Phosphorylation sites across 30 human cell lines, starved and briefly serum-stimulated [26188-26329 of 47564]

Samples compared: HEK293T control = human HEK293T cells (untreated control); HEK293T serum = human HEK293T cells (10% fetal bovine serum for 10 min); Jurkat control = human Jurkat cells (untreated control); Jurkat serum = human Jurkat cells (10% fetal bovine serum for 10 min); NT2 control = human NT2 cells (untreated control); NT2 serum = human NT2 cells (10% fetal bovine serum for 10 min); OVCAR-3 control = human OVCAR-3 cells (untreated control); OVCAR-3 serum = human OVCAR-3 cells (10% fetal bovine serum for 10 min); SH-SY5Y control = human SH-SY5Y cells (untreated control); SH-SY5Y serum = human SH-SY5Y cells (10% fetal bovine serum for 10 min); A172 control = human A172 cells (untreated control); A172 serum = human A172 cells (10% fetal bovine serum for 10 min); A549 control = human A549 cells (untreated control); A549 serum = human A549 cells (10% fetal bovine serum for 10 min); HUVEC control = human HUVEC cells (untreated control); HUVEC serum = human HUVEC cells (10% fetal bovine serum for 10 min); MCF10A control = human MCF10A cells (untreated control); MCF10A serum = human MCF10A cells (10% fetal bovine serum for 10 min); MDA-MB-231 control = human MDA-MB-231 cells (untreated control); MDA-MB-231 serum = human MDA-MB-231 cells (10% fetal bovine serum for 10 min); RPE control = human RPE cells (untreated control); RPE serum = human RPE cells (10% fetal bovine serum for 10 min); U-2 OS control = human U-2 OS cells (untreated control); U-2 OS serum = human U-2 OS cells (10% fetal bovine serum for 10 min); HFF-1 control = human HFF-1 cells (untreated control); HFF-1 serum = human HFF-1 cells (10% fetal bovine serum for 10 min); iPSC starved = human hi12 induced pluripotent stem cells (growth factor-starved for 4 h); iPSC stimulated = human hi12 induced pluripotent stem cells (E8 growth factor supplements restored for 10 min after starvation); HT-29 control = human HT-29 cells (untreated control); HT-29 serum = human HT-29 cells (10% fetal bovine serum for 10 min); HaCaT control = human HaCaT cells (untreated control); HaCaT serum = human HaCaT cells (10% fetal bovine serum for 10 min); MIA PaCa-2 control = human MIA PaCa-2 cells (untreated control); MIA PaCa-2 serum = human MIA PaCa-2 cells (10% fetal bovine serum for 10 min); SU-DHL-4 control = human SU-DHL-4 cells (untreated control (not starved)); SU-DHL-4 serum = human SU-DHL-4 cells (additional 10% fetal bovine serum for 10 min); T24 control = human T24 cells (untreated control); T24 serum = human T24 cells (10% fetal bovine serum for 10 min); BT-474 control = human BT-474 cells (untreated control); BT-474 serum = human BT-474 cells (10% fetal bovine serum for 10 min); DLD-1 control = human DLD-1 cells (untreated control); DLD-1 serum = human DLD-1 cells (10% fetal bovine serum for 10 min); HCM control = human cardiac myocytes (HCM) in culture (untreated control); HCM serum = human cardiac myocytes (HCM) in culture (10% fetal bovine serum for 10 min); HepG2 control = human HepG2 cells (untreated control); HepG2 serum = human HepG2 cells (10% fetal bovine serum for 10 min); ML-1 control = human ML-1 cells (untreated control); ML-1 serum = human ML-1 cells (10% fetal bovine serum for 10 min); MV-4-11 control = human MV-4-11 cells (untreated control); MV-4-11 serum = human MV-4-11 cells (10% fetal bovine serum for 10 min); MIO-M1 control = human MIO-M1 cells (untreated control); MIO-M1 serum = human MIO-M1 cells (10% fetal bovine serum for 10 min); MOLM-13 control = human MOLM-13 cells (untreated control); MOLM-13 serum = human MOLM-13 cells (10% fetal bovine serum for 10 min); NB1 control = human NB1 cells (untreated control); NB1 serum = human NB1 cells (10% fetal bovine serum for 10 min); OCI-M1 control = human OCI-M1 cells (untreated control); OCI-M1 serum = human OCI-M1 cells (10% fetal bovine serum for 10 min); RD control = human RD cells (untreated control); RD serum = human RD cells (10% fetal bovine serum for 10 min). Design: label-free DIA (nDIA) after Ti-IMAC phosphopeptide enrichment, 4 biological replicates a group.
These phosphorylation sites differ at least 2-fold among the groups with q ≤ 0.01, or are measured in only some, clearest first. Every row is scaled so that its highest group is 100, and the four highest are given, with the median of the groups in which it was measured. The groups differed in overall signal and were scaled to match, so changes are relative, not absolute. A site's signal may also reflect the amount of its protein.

Transforming acidic coiled-coil-containing protein 2 (TACC2 S2184) [O95359]: HaCaT control (100), HaCaT serum (63), RD control (57), OVCAR-3 control (49), median of 12 (22); RRP12-like protein (RRP12 S567) [Q5JTH9]: A549 serum (100), A549 control (79), MDA-MB-231 control (58), iPSC starved (34), median of 8 (31); ADP-ribosylation factor-binding protein GGA3 (GGA3 S159) [Q9NZ52]: NT2 control (100), HFF-1 serum (97), HFF-1 control (88), HUVEC serum (81), median of 60 (42); Cullin-4B (CUL4B Y413) [Q13620]: HUVEC serum (100), HUVEC control (33), BT-474 serum (26), BT-474 control (<1); Serine/arginine repetitive matrix protein 2 (SRRM2 T1413) [Q9UQ35]: NT2 control (100), HEK293T control (94), HEK293T serum (85), Jurkat serum (85), median of 60 (41); Nucleolar protein 56 (NOP56 S554) [O00567]: OVCAR-3 control (100), OVCAR-3 serum (95), Jurkat control (75), HEK293T control (36), median of 16 (4); Ras association domain-containing protein 5 (RASSF5 S182) [Q8WWW0]: MCF10A control (100), MCF10A serum (80), HaCaT serum (74), HaCaT control (64), median of 12 (13); mRNA-decapping enzyme 1B (DCP1B T373) [Q8IZD4]: NT2 control (100), NT2 serum (68), U-2 OS control (52), U-2 OS serum (35), median of 14 (23); CST complex subunit CTC1 (CTC1 S753) [Q2NKJ3]: NB1 control (100), HepG2 serum (85), HepG2 control (79), Jurkat serum (76), median of 52 (23); Lipolysis-stimulated lipoprotein receptor (LSR S401) [Q86X29]: OVCAR-3 control (100), NT2 control (72), OVCAR-3 serum (63), iPSC starved (36), median of 16 (19); Box C/D snoRNA protein 1 (ZNHIT6 S25) [Q9NWK9]: HEK293T control (100), HEK293T serum (93), RD control (82), Jurkat control (80), median of 58 (40); Synaptobrevin homolog YKT6 (YKT6 S159) [O15498]: MIO-M1 control (100), MIO-M1 serum (84), HCM control (46), RD control (36), median of 30 (8).
C-terminal-binding protein 2 (CTBP2 S428) [P56545]: iPSC stimulated (100), iPSC starved (97), MCF10A control (85), SH-SY5Y control (70), median of 56 (41); Nuclear receptor corepressor 1 (NCOR1 S2164) [O75376]: RD control (100), RD serum (99), MIO-M1 serum (94), MCF10A control (89), median of 26 (32); Signal-induced proliferation-associated 1-like protein 1 (SIPA1L1 S114) [O43166]: iPSC stimulated (100), iPSC starved (92), MCF10A serum (92), NT2 control (79), median of 14 (44); Follistatin-related protein 1 (FSTL1 S165) [Q12841]: HUVEC control (100), HFF-1 control (61), HCM serum (52), HUVEC serum (45), median of 8 (42); Eukaryotic elongation factor 2 kinase (EEF2K S396) [O00418]: HepG2 control (100), MV-4-11 serum (70), HepG2 serum (59), Jurkat serum (41), median of 14 (13); Inorganic pyrophosphatase 2, mitochondrial (PPA2 S317) [Q9H2U2]: MCF10A control (100), HT-29 serum (87), BT-474 serum (82), HT-29 control (80), median of 60 (41); ATP-binding cassette sub-family C member 3 (ABCC3 Y897) [O15438]: BT-474 control (100), BT-474 serum (87), HepG2 control (<1), HepG2 serum (<1); DNA-binding protein RFX7 (RFX7 S521) [Q2KHR2]: Jurkat control (100), SH-SY5Y control (99), Jurkat serum (99), SH-SY5Y serum (94), median of 22 (30); Pericentriolar material 1 protein (PCM1 S65) [Q15154]: MOLM-13 serum (100), MV-4-11 serum (97), MOLM-13 control (95), MV-4-11 control (90), median of 60 (46); Serine/arginine repetitive matrix protein 1 (SRRM1 S775) [Q8IYB3]: MCF10A control (100), NT2 control (94), HEK293T control (80), MCF10A serum (75), median of 60 (39); Serine/threonine-protein kinase Nek9 (NEK9 S869) [Q8TD19]: HCM serum (100), HFF-1 serum (93), HCM control (72), RPE control (69), median of 58 (38); Protein SCAF11 (SCAF11 S748) [Q99590]: MV-4-11 control (100), SU-DHL-4 serum (70), MV-4-11 serum (68), SH-SY5Y serum (55), median of 20 (27).
Kinesin-like protein KIF1A (KIF1A S1312) [Q12756]: iPSC starved (100), iPSC stimulated (75), SH-SY5Y serum (60), SH-SY5Y control (54), median of 12 (20); Sulfotransferase 2B1 (SULT2B1 S350) [O00204]: BT-474 serum (100), HT-29 control (88), A549 serum (88), A549 control (87), median of 14 (41); Copper-transporting ATPase 1 (ATP7A S1463) [Q04656]: Jurkat control (100), Jurkat serum (82), HT-29 control (81), SU-DHL-4 control (70), median of 20 (13); Glycogen synthase kinase-3 beta (GSK3B T390) [P49841]: HUVEC serum (100), BT-474 serum (74), NB1 serum (48), NB1 control (45), median of 18 (31); Presenilin-1 (PSEN1 S357) [P49768]: OVCAR-3 control (100), OVCAR-3 serum (63), SH-SY5Y control (52), HaCaT control (45), median of 8 (31); Pyridoxal-dependent decarboxylase domain-containing protein 1 (PDXDC1 S401) [Q6P996]: BT-474 serum (100), OCI-M1 control (68), HepG2 control (67), OCI-M1 serum (64), median of 20 (18); Insulin receptor substrate 1 (IRS1 S341) [P35568]: HT-29 control (100), HFF-1 serum (94), HT-29 serum (77), HFF-1 control (77), median of 22 (23); BRCA1-associated protein (BRAP S119) [Q7Z569]: MCF10A control (100), RPE control (56), RPE serum (39), MCF10A serum (<1); Nuclear factor of activated T-cells 5 (NFAT5 Y143) [O94916]: A172 control (100), A172 serum (88), OCI-M1 serum (84), iPSC starved (82), median of 42 (21); GRB10-interacting GYF protein 2 (GIGYF2 T382) [Q6Y7W6]: HFF-1 control (100), MCF10A control (90), HFF-1 serum (89), HCM serum (87), median of 60 (49); Ras-associating and dilute domain-containing protein (RADIL S26) [Q96JH8]: HEK293T serum (100), SH-SY5Y serum (74), HEK293T control (74), NT2 serum (64), median of 14 (20); Cleavage and polyadenylation specificity factor subunit 7 (CPSF7 T203) [Q8N684]: SH-SY5Y control (100), BT-474 control (97), NB1 control (92), NT2 control (90), median of 60 (49).
Phosphomevalonate kinase (PMVK T128) [Q15126]: SU-DHL-4 control (100), OCI-M1 serum (68), SU-DHL-4 serum (61), OCI-M1 control (35), median of 6 (35); Alpha-protein kinase 3 (ALPK3 S1007) [Q96L96]: RD serum (100), HT-29 serum (100), RD control (92), HT-29 control (75), median of 12 (31); Ankyrin repeat domain-containing protein 11 (ANKRD11 S505) [Q6UB99]: HT-29 control (100), HT-29 serum (99), SH-SY5Y control (83), NT2 control (81), median of 44 (18); Ubiquitin carboxyl-terminal hydrolase 54 (USP54 S582) [Q70EL1]: OVCAR-3 control (100), OVCAR-3 serum (71), HepG2 control (32), HepG2 serum (25), median of 18 (6); FK506-binding protein 15 (FKBP15 S356) [Q5T1M5]: MIO-M1 control (100), T24 control (72), Jurkat control (69), Jurkat serum (66), median of 60 (33); Calmodulin-regulated spectrin-associated protein 1 (CAMSAP1 S563) [Q5T5Y3]: A549 control (100), SH-SY5Y control (97), NB1 control (97), RPE control (94), median of 60 (52); Ras GTPase-activating-like protein IQGAP1 (IQGAP1 S200) [P46940]: HCM serum (100), HCM control (76), ML-1 control (28), HFF-1 control (24), median of 26 (14); Sulfate transporter (SLC26A2 S22) [P50443]: RPE serum (100), RPE control (95), A549 serum (19), A549 control (17), median of 10 (12); Dynamin-binding protein (DNMBP Y443) [Q6XZF7]: RPE control (100), A172 serum (90), A172 control (82), RPE serum (81), median of 14 (7); Eukaryotic translation initiation factor 2A (EIF2A S524) [Q9BY44]: MCF10A serum (100), OVCAR-3 serum (85), HCM serum (46), U-2 OS serum (33), median of 26 (7); Rho GTPase-activating protein 23 (ARHGAP23 S226) [Q9P227]: HaCaT control (100), HaCaT serum (51), HT-29 control (28), HT-29 serum (27), median of 8 (8); Centromere protein V (CENPV S18) [Q7Z7K6]: NB1 serum (100), NB1 control (86), Jurkat serum (68), HepG2 control (61), median of 22 (17).
Histone-lysine N-methyltransferase 2A (KMT2A S3527) [Q03164]: T24 control (100), HT-29 control (95), HT-29 serum (93), HaCaT control (82), median of 60 (44); Chromosome alignment-maintaining phosphoprotein 1 (CHAMP1 S214) [Q96JM3]: SH-SY5Y control (100), NT2 control (92), SH-SY5Y serum (80), HEK293T control (74), median of 60 (31); Membrane-associated phosphatidylinositol transfer protein 2 (PITPNM2 S880) [Q9BZ72]: RPE serum (100), MCF10A serum (44), HUVEC serum (44), HCM serum (38), median of 12 (10); Synaptopodin-2 (SYNPO2 S274) [Q9UMS6]: HCM control (100), HCM serum (63), SH-SY5Y serum (59), SH-SY5Y control (56), median of 10 (9); Microtubule-associated protein 1S (MAP1S T638) [Q66K74]: HUVEC control (100), HUVEC serum (94), HFF-1 control (93), NT2 control (89), median of 60 (44); HAUS augmin-like complex subunit 5 (HAUS5 S417) [O94927]: MOLM-13 serum (100), MOLM-13 control (89), Jurkat serum (69), Jurkat control (52), median of 12 (25); Claudin-9 (CLDN9 S201) [O95484]: OVCAR-3 control (100), OVCAR-3 serum (62), DLD-1 control (36), HT-29 control (32), median of 12 (16); PHD finger protein 10 (PHF10 S18) [Q8WUB8]: HT-29 serum (100), MIA PaCa-2 serum (100), MDA-MB-231 serum (76), MIA PaCa-2 control (76), median of 26 (44); Splicing factor 3B subunit 1 (SF3B1 T261) [O75533]: HEK293T serum (100), SH-SY5Y serum (75), MIA PaCa-2 control (69), Jurkat serum (64), median of 30 (28); Ubiquitin carboxyl-terminal hydrolase 31 (USP31 S1111) [Q70CQ4]: T24 control (100), NT2 control (94), Jurkat control (83), SH-SY5Y control (70), median of 20 (10); Insulin receptor substrate 2 (IRS2 T1221) [Q9Y4H2]: ML-1 control (100), ML-1 serum (54), HT-29 control (41), NB1 control (33), median of 12 (14); Serine/threonine-protein kinase TBK1 (TBK1 S716) [Q9UHD2]: HCM serum (100), BT-474 control (99), HCM control (89), HT-29 control (87), median of 26 (23).
ELL-associated factor 1 (EAF1 S165) [Q96JC9]: NT2 control (100), NT2 serum (85), Jurkat control (64), MDA-MB-231 control (63), median of 60 (41); U5 small nuclear ribonucleoprotein 200 kDa helicase (SNRNP200 S17) [O75643]: SH-SY5Y serum (100), SH-SY5Y control (74), HT-29 serum (65), HEK293T control (59), median of 42 (22); 26S proteasome regulatory subunit 4 (PSMC1 T369) [P62191]: HCM control (100), HT-29 serum (89), iPSC starved (84), HCM serum (82), median of 22 (29); Palmitoyltransferase ZDHHC5 (ZDHHC5 Y533) [Q9C0B5]: HEK293T control (100), T24 control (86), OVCAR-3 control (85), A549 control (77), median of 30 (25); MYND-type zinc finger-containing chromatin reader ZMYND8 (ZMYND8 S490) [Q9ULU4]: NT2 control (100), A549 control (89), SU-DHL-4 control (81), A549 serum (75), median of 60 (35); Pygopus homolog 1 (PYGO1 S34) [Q9Y3Y4]: HEK293T control (100), HEK293T serum (90), NB1 control (56), NB1 serum (44), median of 18 (16); Transformer-2 protein homolog alpha (TRA2A S14) [Q13595]: SU-DHL-4 serum (100), SU-DHL-4 control (64), HEK293T control (57), NT2 control (48), median of 16 (19); Transmembrane protein 200A (TMEM200A S31) [Q86VY9]: HCM control (100), HCM serum (91), DLD-1 control (50), DLD-1 serum (35), median of 12 (3); Partitioning defective 3 homolog B (PARD3B S575) [Q8TEW8]: HFF-1 serum (100), HFF-1 control (77), OVCAR-3 serum (20), OVCAR-3 control (15), median of 10 (8); Katanin p60 ATPase-containing subunit A-like 1 (KATNAL1 S440) [Q9BW62]: A172 serum (100), A172 control (99), T24 serum (5), T24 control (4), median of 6 (4); Rho guanine nucleotide exchange factor 1 (ARHGEF1 S776) [Q92888]: MDA-MB-231 control (100), HUVEC control (89), BT-474 serum (79), HaCaT control (70), median of 54 (16); SH2B adapter protein 1 (SH2B1 S320) [Q9NRF2]: MIO-M1 serum (100), BT-474 control (61), BT-474 serum (55), ML-1 control (45), median of 12 (22).
Chromosome alignment-maintaining phosphoprotein 1 (CHAMP1 S204) [Q96JM3]: SH-SY5Y control (100), NT2 control (92), SH-SY5Y serum (80), HEK293T control (74), median of 60 (31); Serine/threonine-protein kinase Chk1 (CHEK1 Y334) [O14757]: MOLM-13 control (100), MOLM-13 serum (97), A549 control (24), RD serum (18), median of 14 (10); Myb/SANT-like DNA-binding domain-containing protein 4 (MSANTD4 S286) [Q8NCY6]: SH-SY5Y serum (100), SH-SY5Y control (81), iPSC stimulated (42), T24 serum (37), median of 24 (9); Inactive tyrosine-protein kinase PEAK1 (PEAK1 S902) [Q9H792]: HCM control (100), HCM serum (91), HFF-1 control (59), HFF-1 serum (49), median of 8 (16); Caveolae-associated protein 3 (CAVIN3 S136) [Q969G5]: HFF-1 serum (100), HFF-1 control (70), HCM serum (61), HCM control (25), median of 10 (9); Endonuclease/exonuclease/phosphatase family domain-containing protein 1 (EEPD1 S228) [Q7L9B9]: HT-29 control (100), HFF-1 serum (80), MIO-M1 serum (73), MV-4-11 serum (56), median of 42 (10); Calcium/calmodulin-dependent protein kinase type II subunit delta (CAMK2D S490) [Q13557]: HFF-1 serum (100), HFF-1 control (76), RD control (28), MIO-M1 control (25), median of 14 (18); NADH-cytochrome b5 reductase 3 (CYB5R3 S66) [P00387]: HCM control (100), HCM serum (92), HepG2 serum (79), HepG2 control (56), median of 32 (9); Serine-rich coiled-coil domain-containing protein 1 (CCSER1 S448) [Q9C0I3]: BT-474 control (100), BT-474 serum (93), HT-29 control (49), HT-29 serum (40), median of 14 (18); SWI/SNF-related matrix-associated actin-dependent regulator of chromatin subfamily A-like protein 1 (SMARCAL1 S129) [Q9NZC9]: Jurkat control (100), Jurkat serum (93), RD control (91), A172 control (90), median of 60 (43); 3'-5' exoribonuclease 1 (ERI1 Y66) [Q8IV48]: SU-DHL-4 control (100), SU-DHL-4 serum (81), MOLM-13 serum (70), MOLM-13 control (69), median of 10 (41); Charged multivesicular body protein 4b (CHMP4B S184) [Q9H444]: HT-29 control (100), T24 control (98), HT-29 serum (97), HaCaT serum (93), median of 60 (37).
Protein Aster-A (GRAMD1A S16) [Q96CP6]: iPSC stimulated (100), iPSC starved (73), OVCAR-3 serum (50), NT2 serum (37), median of 8 (31); Protein scribble homolog (SCRIB S1220) [Q14160]: HepG2 serum (100), MV-4-11 serum (100), MOLM-13 serum (98), HFF-1 serum (94), median of 60 (53); Histone-lysine N-methyltransferase SETD2 (SETD2 S1084) [Q9BYW2]: Jurkat serum (100), NT2 serum (100), NT2 control (95), Jurkat control (95), median of 42 (49); PEST proteolytic signal-containing nuclear protein (PCNP T139) [Q8WW12]: HT-29 serum (100), HCM serum (85), HT-29 control (82), T24 control (79), median of 60 (40); Myosin light chain kinase, smooth muscle (MYLK T978) [Q15746]: RPE serum (100), HFF-1 serum (5), HFF-1 control (4), U-2 OS control (4), median of 12 (3); Rab11 family-interacting protein 2 (RAB11FIP2 S270) [Q7L804]: OVCAR-3 serum (100), HFF-1 serum (76), NB1 control (72), OVCAR-3 control (45), median of 10 (31); E3 ubiquitin-protein ligase UBR3 (UBR3 S15) [Q6ZT12]: MIA PaCa-2 serum (100), MIA PaCa-2 control (81), iPSC starved (79), HepG2 control (74), median of 36 (33); Ankyrin repeat domain-containing protein 13A (ANKRD13A S205) [Q8IZ07]: SU-DHL-4 serum (100), SU-DHL-4 control (91), MOLM-13 control (2), MOLM-13 serum (2), median of 6 (2); Formin-2 (FMN2 S461) [Q9NZ56]: HFF-1 serum (100), MIO-M1 serum (13), A172 serum (11), RPE serum (5), median of 8 (2); Rho guanine nucleotide exchange factor 7 (ARHGEF7 Y174) [Q14155]: HCM control (100), HCM serum (83), iPSC starved (35), iPSC stimulated (26), median of 8 (6); Protein FAM234A (FAM234A T269) [Q9H0X4]: MOLM-13 serum (100), MOLM-13 control (85), SH-SY5Y control (1), HT-29 control (1), median of 6 (1); Actin remodeling regulator NHS (NHS T437) [Q6T4R5]: HCM control (100), DLD-1 control (82), HCM serum (72), DLD-1 serum (65), median of 14 (32).
Zinc finger CCCH domain-containing protein 3 (ZC3H3 S593) [Q8IXZ2]: BT-474 control (100), iPSC starved (59), BT-474 serum (42), HEK293T serum (35), median of 20 (10); 40S small subunit processome assembly factor 1 (FSAF1 S135) [Q8NDD1]: HEK293T serum (100), HEK293T control (93), SH-SY5Y serum (51), OCI-M1 control (50), median of 18 (14); GATOR2 complex protein WDR59 (WDR59 S382) [Q6PJI9]: U-2 OS serum (100), HepG2 serum (64), HFF-1 serum (57), SU-DHL-4 serum (49), median of 24 (18); Protein furry homolog (FRY S2420) [Q5TBA9]: MOLM-13 serum (100), MOLM-13 control (85), HFF-1 control (70), MV-4-11 serum (66), median of 12 (26); Nuclear transport factor 2 (NUTF2 S79) [P61970]: HepG2 serum (100), BT-474 control (86), BT-474 serum (67), HepG2 control (41), median of 12 (8); Phosphoglycerate mutase 1 (PGAM1 S189) [P18669]: SU-DHL-4 control (100), SU-DHL-4 serum (68), HFF-1 control (19), HFF-1 serum (18), median of 16 (9); IQ domain-containing protein C (IQCC S253 and/or S257) [Q4KMZ1]: Jurkat serum (100), HEK293T control (97), Jurkat control (94), HEK293T serum (62), median of 26 (14); Sickle tail protein homolog (KIAA1217 Y244) [Q5T5P2]: MCF10A control (100), MCF10A serum (82), BT-474 serum (35), BT-474 control (33), median of 10 (9); Krueppel-like factor 11 (KLF11 S124) [O14901]: OVCAR-3 control (100), OVCAR-3 serum (90), NT2 control (68), A172 control (40), median of 26 (23); Uncharacterized protein KIAA1671 (KIAA1671 T600) [Q9BY89]: U-2 OS serum (100), MCF10A serum (52), HUVEC serum (33), BT-474 serum (24), median of 24 (11); FH1/FH2 domain-containing protein 3 (FHOD3 S447) [Q2V2M9]: T24 control (100), MCF10A serum (80), T24 serum (66), MCF10A control (29), median of 6 (29); Glutamate-rich protein 3 (ERICH3 S43) [Q5RHP9]: SU-DHL-4 control (100), SU-DHL-4 serum (87), RPE serum (75), MIO-M1 serum (41), median of 14 (15).
Transient receptor potential cation channel subfamily M member 7 (TRPM7 S1301) [Q96QT4]: HCM control (100), ML-1 control (83), RPE control (66), DLD-1 control (57), median of 12 (52); Dystroglycan 1 (DAG1 Y886) [Q14118]: iPSC stimulated (100), HUVEC serum (71), U-2 OS serum (57), U-2 OS control (46), median of 16 (15); Nuclear factor of activated T-cells, cytoplasmic 2 (NFATC2 T224) [Q13469]: SU-DHL-4 serum (100), SU-DHL-4 control (75), OCI-M1 serum (19), OCI-M1 control (15), median of 6 (15); Protein FAM83B (FAM83B S802) [Q5T0W9]: MCF10A serum (100), OVCAR-3 serum (75), HaCaT serum (35), OVCAR-3 control (13), median of 8 (7); Suppressor of cytokine signaling 2 (SOCS2 S30) [O14508]: OCI-M1 control (100), OCI-M1 serum (83), NB1 serum (56), NB1 control (52), median of 14 (27); Zinc finger protein 28 homolog (ZFP28 S867) [Q8NHY6]: A172 control (100), BT-474 control (82), BT-474 serum (82), iPSC starved (71), median of 32 (43); OTU domain-containing protein 4 (OTUD4 S1006) [Q01804]: iPSC starved (100), NB1 serum (97), iPSC stimulated (96), A172 serum (93), median of 60 (61); E3 ubiquitin-protein ligase UBR5 (UBR5 S808) [O95071]: OCI-M1 control (100), MOLM-13 serum (91), OCI-M1 serum (90), SU-DHL-4 control (90), median of 58 (29); ATP-dependent RNA helicase A (DHX9 S125) [Q08211]: RD serum (100), NB1 serum (97), SU-DHL-4 serum (95), SH-SY5Y control (91), median of 36 (58); Zinc finger MYM-type protein 4 (ZMYM4 S110) [Q5VZL5]: NT2 serum (100), U-2 OS serum (85), SH-SY5Y serum (66), MV-4-11 serum (64), median of 24 (23); Pantothenate kinase 2, mitochondrial (PANK2 S189) [Q9BZ23]: MIO-M1 serum (100), HFF-1 serum (88), HepG2 serum (79), ML-1 serum (76), median of 60 (39); Protein Wiz (WIZ S1314) [O95785]: BT-474 serum (100), MV-4-11 serum (72), MV-4-11 control (58), NB1 serum (38), median of 14 (15).
Ras-related protein Rab-8A (RAB8A T72) [P61006]: HCM control (100), HCM serum (93), MIO-M1 serum (28), ML-1 serum (26), median of 14 (15); Integrin beta-4 (ITGB4 S1209) [P16144]: HT-29 control (100), HT-29 serum (97), MCF10A control (30), MCF10A serum (18), median of 6 (18); Nuclear receptor corepressor 2 (NCOR2 S2077) [Q9Y618]: ML-1 serum (100), MV-4-11 control (71), MIO-M1 serum (63), ML-1 control (62), median of 22 (16); Probable ATP-dependent RNA helicase DDX28 (DDX28 S127) [Q9NUL7]: HT-29 serum (100), HT-29 control (81), OVCAR-3 serum (59), OVCAR-3 control (30), median of 10 (14); Annexin A2 (ANXA2 T105) [P07355]: HaCaT serum (100), HaCaT control (79), T24 serum (61), A549 control (45), median of 30 (23); Protocadherin-18 (PCDH18 S938) [Q9HCL0]: MIO-M1 serum (100), HCM serum (54), HCM control (54), HFF-1 serum (42), median of 8 (24); DNA polymerase zeta catalytic subunit (REV3L T2259) [O60673]: OVCAR-3 serum (100), OVCAR-3 control (90), BT-474 control (84), BT-474 serum (62), median of 24 (20); Zinc finger protein ZFPM1 (ZFPM1 T197) [Q8IX07]: OCI-M1 control (100), OCI-M1 serum (69), SH-SY5Y serum (10), SH-SY5Y control (9), median of 6 (9); SH3 and PX domain-containing protein 2B (SH3PXD2B S679) [A1X283]: iPSC starved (100), SH-SY5Y control (87), iPSC stimulated (85), ML-1 control (83), median of 28 (34); Filamin-A (FLNA T1369) [P21333]: T24 control (100), MIO-M1 control (94), HCM control (85), MIO-M1 serum (83), median of 18 (44); Ataxin-1-like (ATXN1L S361) [P0C7T5]: MIO-M1 control (100), ML-1 serum (89), ML-1 control (89), MIO-M1 serum (84), median of 60 (34); Zinc finger protein 649 (ZNF649 S474) [Q9BS31]: iPSC starved (100), iPSC stimulated (96), BT-474 serum (24), BT-474 control (22), median of 10 (14).
Lamin-B1 (LMNB1 T5) [P20700]: T24 control (100), SH-SY5Y serum (91), SH-SY5Y control (85), RD serum (84), median of 48 (28); Poly(rC)-binding protein 1 (PCBP1 S231) [Q15365]: U-2 OS serum (100), U-2 OS control (59), Jurkat serum (52), iPSC stimulated (49), median of 52 (15); Linker for activation of T-cells family member 2 (LAT2 S59) [Q9GZY6]: MOLM-13 control (100), MOLM-13 serum (95), U-2 OS serum (36), SU-DHL-4 control (33), median of 12 (28); Small ribosomal subunit protein uS13 (RPS18 S2) [P62269]: HFF-1 control (100), SU-DHL-4 control (99), HFF-1 serum (92), HUVEC control (91), median of 58 (45); Neuron navigator 1 (NAV1 S311) [Q8NEY1]: NB1 control (100), A549 control (45), A172 serum (38), RPE control (37), median of 8 (26); Transportin-1 (TNPO1 T36) [Q92973]: SH-SY5Y control (100), SU-DHL-4 control (41), SU-DHL-4 serum (38), HaCaT serum (27), median of 10 (12); Serine/arginine-rich splicing factor 1 (SRSF1 S2) [Q07955]: SU-DHL-4 control (100), SU-DHL-4 serum (99), SH-SY5Y control (36), HEK293T control (34), median of 20 (22); SAM and SH3 domain-containing protein 1 (SASH1 T768) [O94885]: HFF-1 control (100), HCM control (54), RD control (45), RD serum (31), median of 6 (31); RB1-inducible coiled-coil protein 1 (RB1CC1 S1091) [Q8TDY2]: RPE control (100), RPE serum (95), A549 control (64), HFF-1 control (56), median of 26 (19); Neuroblast differentiation-associated protein AHNAK (AHNAK T635) [Q09666]: HCM control (100), MIO-M1 serum (90), HCM serum (86), HFF-1 control (76), median of 16 (19).